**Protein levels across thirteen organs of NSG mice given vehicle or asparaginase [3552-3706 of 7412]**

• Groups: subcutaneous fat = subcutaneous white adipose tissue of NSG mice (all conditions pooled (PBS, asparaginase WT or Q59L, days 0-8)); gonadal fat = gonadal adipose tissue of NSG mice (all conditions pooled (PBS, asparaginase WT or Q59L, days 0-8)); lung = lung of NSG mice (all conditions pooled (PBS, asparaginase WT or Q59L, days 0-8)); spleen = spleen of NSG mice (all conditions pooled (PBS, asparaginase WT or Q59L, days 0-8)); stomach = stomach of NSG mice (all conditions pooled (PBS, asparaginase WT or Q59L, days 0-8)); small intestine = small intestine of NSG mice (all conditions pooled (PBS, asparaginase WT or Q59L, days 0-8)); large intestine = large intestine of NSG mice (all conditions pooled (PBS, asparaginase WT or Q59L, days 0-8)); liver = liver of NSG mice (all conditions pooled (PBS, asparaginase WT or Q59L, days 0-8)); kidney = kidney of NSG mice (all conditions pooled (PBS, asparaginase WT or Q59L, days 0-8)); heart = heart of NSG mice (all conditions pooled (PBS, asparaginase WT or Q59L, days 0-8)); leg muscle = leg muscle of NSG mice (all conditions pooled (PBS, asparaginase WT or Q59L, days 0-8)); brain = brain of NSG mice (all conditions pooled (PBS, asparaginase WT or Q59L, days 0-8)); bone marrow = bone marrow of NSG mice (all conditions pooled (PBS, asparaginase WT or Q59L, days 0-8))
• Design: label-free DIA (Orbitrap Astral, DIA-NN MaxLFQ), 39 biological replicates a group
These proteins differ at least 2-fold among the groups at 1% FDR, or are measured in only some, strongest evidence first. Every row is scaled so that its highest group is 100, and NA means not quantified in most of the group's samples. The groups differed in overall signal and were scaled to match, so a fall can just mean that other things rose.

gene_name,protein,subcutaneous fat,gonadal fat,lung,spleen,stomach,small intestine,large intestine,liver,kidney,heart,leg muscle,brain,bone marrow
Arap1,"Arf-GAP with Rho-GAP domain, ANK repeat and PH domain-containing protein 1",51,39,78,100,41,49,46,38,24,NA,NA,22,77
Ears2,"Nondiscriminating glutamyl-tRNA synthetase EARS2, mitochondrial",41,41,22,30,40,100,38,56,51,73,57,40,23
Lifr,Leukemia inhibitory factor receptor,79,58,100,32,29,29,22,63,54,76,NA,25,38
Tubgcp6,Gamma-tubulin complex component 6,32,34,44,48,49,22,53,24,40,29,NA,100,64
Nol9,Polynucleotide 5'-hydroxyl-kinase NOL9,26,25,22,100,29,NA,30,35,NA,NA,NA,32,97
Septin9,Septin-9,42,47,72,100,80,53,60,56,35,29,22,93,69
Ncstn,Nicastrin,73,75,54,67,57,NA,59,48,44,34,22,61,100
Arl3,ADP-ribosylation factor-like protein 3,57,53,23,22,42,22,30,44,47,25,58,100,23
Sdf2,Stromal cell-derived factor 2,70,69,32,24,29,55,66,45,72,47,100,43,22
Xaf1,XIAP-associated factor 1,77,47,84,73,34,69,100,86,44,NA,NA,21,46
Pepd,Xaa-Pro dipeptidase,68,45,22,26,30,44,37,32,77,51,100,34,29
Septin10,Septin-10,85,96,100,53,41,NA,36,48,NA,35,NA,30,22
Tmed4,Transmembrane emp24 domain-containing protein 4,100,96,54,25,86,81,79,53,75,25,31,22,23
Wdr5,WD repeat-containing protein 5,26,22,30,74,22,NA,28,NA,25,27,NA,25,100
Fech,"Ferrochelatase, mitochondrial",44,41,22,100,30,25,25,61,79,79,80,46,94
Pnpt1,"Polyribonucleotide nucleotidyltransferase 1, mitochondrial",38,37,22,35,46,73,49,40,47,100,51,35,31
Mrpl11,Large ribosomal subunit protein uL11m,33,40,22,30,54,100,56,71,78,89,57,39,39
Copg1,Coatomer subunit gamma-1,57,55,87,68,100,65,94,70,51,23,22,38,66
Mtmr9,Myotubularin-related protein 9,33,31,55,54,46,NA,39,NA,22,NA,NA,100,48
Smc3,Structural maintenance of chromosomes protein 3,35,34,54,61,40,58,44,31,35,22,29,27,100
Sqle,Squalene monooxygenase,31,27,41,22,73,82,44,100,NA,NA,NA,NA,35
Serinc1,Serine incorporator 1,22,24,32,NA,31,NA,29,NA,NA,NA,NA,100,51
Naa15,"N-alpha-acetyltransferase 15, NatA auxiliary subunit",35,40,40,78,58,47,43,38,34,22,26,51,100
Rpl9,Large ribosomal subunit protein uL6,39,37,46,82,93,97,76,100,38,41,22,31,82
Slc27a4,Long-chain fatty acid transport protein 4,40,51,40,28,53,100,40,28,27,22,NA,91,45
St3gal6,"Type 2 lactosamine alpha-2,3-sialyltransferase",NA,22,NA,NA,50,NA,100,NA,NA,NA,NA,NA,NA
Oasl1,2'-5'-oligoadenylate synthase-like protein 1,NA,NA,NA,17,25,100,29,26,NA,NA,NA,NA,16
Gldc,"Glycine dehydrogenase (decarboxylating), mitochondrial",22,NA,NA,NA,24,NA,NA,100,55,NA,NA,38,NA
Cab39l,Calcium-binding protein 39-like,57,63,85,37,100,39,56,48,47,22,45,66,32
Tk2,"Thymidine kinase 2, mitochondrial",48,39,NA,47,24,NA,22,NA,NA,39,NA,100,37
Gvin1,Interferon-induced very large GTPase 1,31,25,58,64,22,100,69,NA,31,31,NA,NA,57
Dohh,Deoxyhypusine hydroxylase,66,70,22,35,39,45,34,69,56,100,88,31,45
Cntln,Centlein,46,34,50,NA,100,NA,68,76,71,NA,NA,17,NA
Vps35l,VPS35 endosomal protein-sorting factor-like,53,47,90,100,56,60,45,44,58,22,NA,68,73
Rhot1,Mitochondrial Rho GTPase 1,24,33,32,24,46,NA,24,31,48,41,47,100,22
Ccdc127,Coiled-coil domain-containing protein 127,36,33,34,30,42,NA,30,25,22,72,47,100,24
Atg7,Ubiquitin-like modifier-activating enzyme ATG7,76,100,99,75,55,24,49,79,22,NA,40,83,75
Atg2b,Autophagy-related protein 2 homolog B,28,28,32,44,28,32,22,30,29,NA,NA,100,48
Mtif2,"Translation initiation factor IF-2, mitochondrial",40,36,22,36,66,78,53,72,56,100,60,55,37
Rab31,Ras-related protein Rab-31,44,39,72,53,40,NA,41,NA,NA,22,NA,100,60
Timm44,Mitochondrial import inner membrane translocase subunit TIM44,43,43,29,30,55,22,40,56,66,100,36,60,27
Rraga,Ras-related GTP-binding protein A,81,100,55,55,46,NA,35,22,37,34,41,70,60
Inpp5a,Inositol polyphosphate-5-phosphatase A,59,67,100,25,62,42,48,22,34,97,NA,93,NA
Col5a2,Collagen alpha-2(V) chain,100,22,NA,NA,21,NA,23,NA,NA,NA,37,NA,NA
Frmd8,FERM domain-containing protein 8,60,61,100,61,42,24,42,36,38,22,25,63,55
Sh3bgrl,Adapter Sh3bgrl,88,100,57,22,48,55,53,62,27,40,25,23,23
Lypla1,Acyl-protein thioesterase 1,44,54,22,28,25,40,33,90,68,90,100,27,34
Ap5b1,AP-5 complex subunit beta-1,30,29,41,53,23,NA,22,52,33,NA,NA,30,100
Dera,Deoxyribose-phosphate aldolase,34,34,36,93,60,63,83,84,76,22,NA,NA,100
Vps51,Vacuolar protein sorting-associated protein 51 homolog,30,25,27,42,42,26,33,23,30,NA,NA,100,39
Pus7,Pseudouridylate synthase 7 homolog,35,40,33,84,63,59,59,36,26,NA,26,23,100
Irag1,"Inositol 1,4,5-triphosphate receptor associated 1",NA,23,32,55,100,87,72,NA,NA,NA,NA,NA,33
Abi3,ABI gene family member 3,58,37,38,100,NA,NA,NA,34,23,52,NA,23,29
Prmt1,Protein arginine N-methyltransferase 1,52,54,46,81,55,100,75,23,32,50,79,64,79
Slc22a5,Organic cation/carnitine transporter 2,NA,NA,NA,NA,NA,26,NA,NA,100,NA,NA,20,NA
Kit,Mast/stem cell growth factor receptor Kit,NA,NA,100,24,24,NA,33,NA,NA,NA,NA,41,23
Dnajc17,DnaJ homolog subfamily C member 17,NA,NA,26,40,24,100,36,NA,NA,NA,NA,23,47
Clpp,"ATP-dependent Clp protease proteolytic subunit, mitochondrial",62,76,33,23,53,45,52,83,100,71,29,63,24
Abhd15,Protein ABHD15,77,100,NA,NA,NA,NA,NA,23,NA,NA,NA,NA,NA
Nup205,Nucleoporin 205,45,44,78,89,75,80,58,37,37,23,NA,52,100
Dnajc3,DnaJ homolog subfamily C member 3,46,44,45,34,58,42,51,100,49,29,32,23,42
Rdh14,Retinol dehydrogenase 14,49,61,30,36,68,NA,57,43,68,82,36,100,23
Dctn1,Dynactin subunit 1,38,43,64,43,43,37,39,23,34,27,25,100,37
Terf2,Telomeric repeat-binding factor 2,40,NA,43,100,34,60,32,29,22,NA,NA,45,80
Thtpa,Thiamine-triphosphatase,43,49,23,26,36,NA,41,83,55,66,100,48,26
Ero1a,ERO1-like protein alpha,44,53,50,48,65,63,49,39,28,25,23,32,100
Afg3l2,Mitochondrial inner membrane m-AAA protease component AFG3L2,27,28,23,25,38,34,40,25,31,100,32,67,23
Cd34,Hematopoietic progenitor cell antigen CD34,98,85,100,NA,40,NA,27,NA,23,76,NA,NA,NA
Mfn1,Mitofusin-1,23,26,33,39,45,38,33,38,35,100,37,28,48
Rnf170,E3 ubiquitin-protein ligase RNF170,36,35,29,29,37,NA,25,NA,NA,NA,NA,100,23
Carmil1,F-actin-uncapping protein LRRC16A,23,23,100,23,44,41,27,32,30,NA,NA,33,NA
Mtrex,Exosome RNA helicase MTR4,25,23,55,81,45,33,48,32,26,NA,NA,24,100
Pank4,4'-phosphopantetheine phosphatase,36,37,46,41,43,27,28,23,40,89,100,72,40
Snx4,Sorting nexin-4,53,49,65,42,41,70,64,54,91,23,27,100,36
Usp9x,Ubiquitin carboxyl-terminal hydrolase 9X,36,37,72,64,52,47,38,26,30,23,25,100,55
Atp1b3,Sodium/potassium-transporting ATPase subunit beta-3,56,50,85,39,66,39,57,23,31,26,NA,100,28
Wdr41,WD repeat-containing protein 41,38,57,NA,48,33,NA,23,38,NA,36,NA,100,36
Odad1,Outer dynein arm-docking complex subunit 1,NA,NA,23,NA,NA,NA,NA,NA,NA,NA,100,58,NA
Cyth3,Cytohesin-3,NA,NA,100,38,30,NA,25,NA,23,NA,NA,46,28
Fryl,FRY like transcription coactivator,33,32,59,92,50,47,40,23,23,NA,NA,42,100
Man2b2,Epididymis-specific alpha-mannosidase,66,58,42,70,45,63,62,99,41,32,NA,23,100
Mydgf,Myeloid-derived growth factor,74,72,24,23,46,50,73,100,52,30,35,29,27
Tpp1,Tripeptidyl-peptidase 1,65,100,50,75,24,NA,23,80,44,55,60,29,51
Tanc2,Protein TANC2,NA,31,23,24,25,NA,NA,NA,51,NA,NA,100,NA
Gcn1,Stalled ribosome sensor GCN1,45,45,72,89,88,86,55,63,44,28,23,51,100
Ppp4r1,Serine/threonine-protein phosphatase 4 regulatory subunit 1,44,47,58,59,39,100,42,37,46,NA,NA,23,75
Wipi2,WD repeat domain phosphoinositide-interacting protein 2,41,46,29,35,23,NA,25,46,46,39,39,100,33
Pik3r2,Phosphatidylinositol 3-kinase regulatory subunit beta,31,28,30,46,22,NA,NA,NA,46,NA,NA,100,28
Nectin2,Nectin-2,71,76,63,29,51,NA,100,66,72,NA,NA,23,NA
Rps27,Small ribosomal subunit protein eS27,30,30,33,72,44,100,53,24,25,31,23,25,82
Ca9,Carbonic anhydrase 9,NA,NA,NA,NA,100,NA,21,NA,NA,NA,NA,NA,NA
Rhof,Rho-related GTP-binding protein RhoF,NA,NA,12,NA,100,NA,NA,NA,NA,NA,NA,35,NA
Nt5dc2,5'-nucleotidase domain containing 2,26,28,100,78,26,NA,25,NA,35,35,NA,23,96
Atl2,Atlastin-2,53,38,26,27,31,71,29,29,23,24,100,65,28
Robo2,Roundabout homolog 2,NA,NA,28,66,29,31,23,NA,27,NA,NA,100,NA
Pacsin2,Protein kinase C and casein kinase substrate in neurons protein 2,45,47,59,34,100,23,47,33,76,88,32,44,44
Rabep1,Rab GTPase-binding effector protein 1,54,44,37,31,27,43,32,61,45,58,49,100,23
Arhgef16,Rho guanine nucleotide exchange factor 16,NA,NA,57,NA,90,80,97,23,100,NA,NA,NA,NA
Zc3hav1,Zinc finger CCCH-type antiviral protein 1,49,51,52,64,46,100,58,85,31,23,NA,NA,53
Rab11b,Ras-related protein Rab-11B,91,80,100,58,96,33,58,33,69,40,23,82,41
Zfp947,"Predicted gene, EG210853",97,26,NA,46,94,NA,30,NA,NA,NA,NA,23,100
Ap3m1,AP-3 complex subunit mu-1,63,64,60,65,60,49,68,55,55,28,23,100,74
Tacc2,Transforming acidic coiled-coil-containing protein 2,27,26,25,NA,28,42,28,25,44,72,100,23,NA
Pfdn5,Prefoldin subunit 5,57,44,48,23,50,59,59,60,97,77,99,100,35
Grsf1,G-rich sequence factor 1,27,27,23,23,29,50,35,42,62,100,38,41,23
Mcur1,Mitochondrial calcium uniporter regulator 1,50,47,33,25,47,72,31,NA,93,100,NA,23,NA
Nup93,Nuclear pore complex protein Nup93,52,54,84,95,78,77,63,42,37,31,23,52,100
Polr1d,DNA-directed RNA polymerases I and III subunit RPAC2,76,60,44,63,83,96,100,23,44,NA,NA,69,52
Farsa,Phenylalanine--tRNA ligase alpha subunit,29,31,23,60,33,100,39,35,35,32,29,37,61
Ambp,Protein AMBP,35,37,NA,NA,NA,NA,NA,51,58,59,100,33,23
Cfap418,Cilia- and flagella-associated protein 418,32,30,23,26,27,NA,31,43,34,NA,NA,100,24
Akt3,RAC-gamma serine/threonine-protein kinase,25,23,47,28,31,NA,29,NA,NA,NA,NA,100,27
Slc29a1,Equilibrative nucleoside transporter 1,47,47,76,100,56,NA,28,44,26,44,25,23,78
Dnajc1,DnaJ homolog subfamily C member 1,53,62,74,38,82,54,62,100,79,31,43,23,36
Cstf3,Cleavage stimulation factor subunit 3,34,39,54,100,55,81,66,41,43,23,NA,40,98
Hnrnpu,Heterogeneous nuclear ribonucleoprotein U,55,48,86,90,56,49,72,60,48,38,23,59,100
Pak2,Serine/threonine-protein kinase PAK 2,58,68,74,88,50,62,58,29,44,30,23,61,100
Erg,Transcriptional regulator ERG,53,48,100,63,NA,NA,23,NA,NA,86,NA,NA,81
Ap1m2,AP-1 complex subunit mu-2,NA,NA,39,NA,100,55,90,NA,23,NA,NA,NA,NA
Lpcat1,Lysophosphatidylcholine acyltransferase 1,NA,NA,90,90,NA,NA,23,NA,NA,NA,NA,35,100
Nme1,Nucleoside diphosphate kinase A,36,43,45,44,40,23,49,60,85,100,78,83,50
U2surp,U2 snRNP-associated SURP motif-containing protein,45,43,69,87,56,54,56,51,44,23,NA,59,100
Rpl6,Large ribosomal subunit protein eL6,32,35,30,86,51,65,47,51,27,35,23,23,100
Ccdc92,Coiled-coil domain-containing protein 92,NA,NA,23,NA,NA,NA,NA,NA,NA,NA,NA,100,NA
Lamp1,Lysosome-associated membrane glycoprotein 1,80,67,40,100,58,31,23,41,57,31,44,32,91
Sumf2,Inactive C-alpha-formylglycine-generating enzyme 2,96,100,37,45,37,39,35,38,48,NA,67,23,50
Igf2bp2,Insulin-like growth factor 2 mRNA-binding protein 2,30,33,40,23,70,88,100,NA,24,35,NA,NA,NA
Clint1,Clathrin interactor 1,29,31,35,31,40,51,56,64,100,34,23,31,31
Arhgap5,Rho GTPase-activating protein 5,34,31,45,36,45,58,42,38,48,23,NA,100,23
Rab21,Ras-related protein Rab-21,76,79,100,73,82,23,69,25,48,65,38,98,76
Tex264,Testis-expressed protein 264 homolog,79,100,50,29,55,79,52,57,50,23,34,39,26
Dctn4,Dynactin subunit 4,43,46,39,45,46,31,48,23,36,53,41,100,42
Nt5m,"5'(3')-deoxyribonucleotidase, mitochondrial",NA,NA,NA,NA,NA,NA,NA,NA,NA,23,NA,100,NA
Fez2,Fasciculation and elongation protein zeta-2,55,50,43,38,38,54,36,68,100,66,NA,23,30
Vill,Villin-like protein,NA,NA,13,NA,100,NA,NA,NA,92,NA,NA,NA,NA
Pgam5,"Serine/threonine-protein phosphatase PGAM5, mitochondrial",75,75,23,52,30,47,40,36,39,44,72,100,59
Cdkn2aipnl,CDKN2AIP N-terminal-like protein,36,29,36,23,33,100,45,32,34,NA,NA,28,25
Ranbp10,Ran-binding protein 10,28,33,36,96,28,48,26,46,23,28,32,26,100
Srsf10,Serine/arginine-rich splicing factor 10,49,52,57,61,47,100,74,85,62,35,23,52,75
Hapln3,Hyaluronan and proteoglycan link protein 3,19,NA,NA,NA,22,NA,NA,NA,NA,NA,47,100,NA
Ppp2r2a,Serine/threonine-protein phosphatase 2A 55 kDa regulatory subunit B alpha isoform,42,51,39,49,37,30,35,25,23,49,79,100,37
Pelp1,"Proline-, glutamic acid- and leucine-rich protein 1",31,28,51,95,48,53,44,29,23,NA,NA,40,100
Sigmar1,Sigma non-opioid intracellular receptor 1,100,70,23,45,30,NA,32,74,NA,NA,NA,25,43
Amfr,E3 ubiquitin-protein ligase AMFR,100,93,23,40,30,33,27,51,28,NA,NA,23,37
Thap4,Peroxynitrite isomerase THAP4,NA,NA,NA,NA,34,58,83,NA,100,23,40,NA,NA
Ccdc91,Coiled-coil domain-containing protein 91,63,62,42,23,51,57,48,79,100,35,86,54,NA
Nrap,Nebulin-related-anchoring protein,NA,NA,NA,24,NA,NA,NA,NA,NA,100,82,69,23
G3bp2,Ras GTPase-activating protein-binding protein 2,49,46,23,44,32,100,43,57,61,32,36,69,49
Tatdn1,Deoxyribonuclease TATDN1,36,40,24,23,33,35,37,36,39,62,100,24,26
Mtss2,Protein MTSS 2,NA,27,30,32,20,NA,19,NA,NA,NA,NA,100,NA
Arpc2,Actin-related protein 2/3 complex subunit 2,40,39,55,94,64,66,69,38,48,38,23,80,100
Ssna1,Microtubule nucleation factor SSNA1,26,NA,23,67,27,NA,30,32,NA,NA,NA,NA,100
Stx3,Syntaxin-3,NA,NA,100,43,33,54,23,NA,89,NA,NA,NA,NA
Lsr,Lipolysis-stimulated lipoprotein receptor,NA,23,28,NA,61,100,36,81,38,NA,NA,NA,NA
Nrp2,Neuropilin-2,45,44,62,23,75,100,92,NA,NA,NA,NA,52,45